## Redox and nucleotide metabolites in two BRAF-mutant human melanoma lines treated with PLX4720

Two BRAF-mutated human melanoma cell lines were treated for 24 h with the BRAF inhibitor PLX4720 or with DMSO vehicle. One is SC10, a single-cell subclone of SKMEL5 that is relatively insensitive to the drug, and the other is WM88, which is sensitive. A panel of nucleotides, amino acids and redox cofactors such as glutathione and NAD+ was measured to ask whether antioxidant capacity tracks drug sensitivity.

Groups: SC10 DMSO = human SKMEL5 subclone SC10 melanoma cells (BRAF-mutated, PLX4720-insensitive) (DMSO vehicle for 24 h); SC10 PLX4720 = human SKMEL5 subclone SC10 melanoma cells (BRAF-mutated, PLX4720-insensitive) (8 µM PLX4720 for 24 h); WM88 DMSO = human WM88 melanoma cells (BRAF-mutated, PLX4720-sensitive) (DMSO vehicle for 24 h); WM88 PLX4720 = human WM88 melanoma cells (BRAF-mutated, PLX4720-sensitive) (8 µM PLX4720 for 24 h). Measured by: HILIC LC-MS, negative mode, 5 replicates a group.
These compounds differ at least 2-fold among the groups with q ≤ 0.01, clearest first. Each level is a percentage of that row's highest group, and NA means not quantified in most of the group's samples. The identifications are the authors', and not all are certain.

Glutathione: SC10 DMSO = 100, SC10 PLX4720 = 85, WM88 DMSO = 82, WM88 PLX4720 = 8; NAD+: SC10 DMSO = 100, SC10 PLX4720 = 78, WM88 DMSO = 27, WM88 PLX4720 = 20; Cysteine: SC10 DMSO = 13, SC10 PLX4720 = 39, WM88 DMSO = 44, WM88 PLX4720 = 100; Serine: SC10 DMSO = 80, SC10 PLX4720 = 100, WM88 DMSO = 47, WM88 PLX4720 = 22; GMP: SC10 DMSO = 21, SC10 PLX4720 = 37, WM88 DMSO = 62, WM88 PLX4720 = 100; UMP: SC10 DMSO = 24, SC10 PLX4720 = 86, WM88 DMSO = 100, WM88 PLX4720 = 76; UDP: SC10 DMSO = 79, SC10 PLX4720 = 30, WM88 DMSO = 100, WM88 PLX4720 = 29; Adenosine: SC10 DMSO = 79, SC10 PLX4720 = 100, WM88 DMSO = 46, WM88 PLX4720 = 36; UTP: SC10 DMSO = 95, SC10 PLX4720 = 33, WM88 DMSO = 100, WM88 PLX4720 = 31; GTP: SC10 DMSO = 100, SC10 PLX4720 = 32, WM88 DMSO = 80, WM88 PLX4720 = 36; GDP: SC10 DMSO = 96, SC10 PLX4720 = 43, WM88 DMSO = 100, WM88 PLX4720 = 43.

Glutathione stays high in SC10 cells under PLX4720 but falls to about a tenth of its peak in drug-treated WM88 cells, and NAD+ is higher in SC10 than in WM88. The nucleotides UTP, GTP, GDP and UDP fall by more than half on PLX4720 in both lines, in line with reduced growth after MAPK pathway inhibition. The two lines differ in genetic background as well as drug sensitivity, so differences between them need not all stem from the resistance.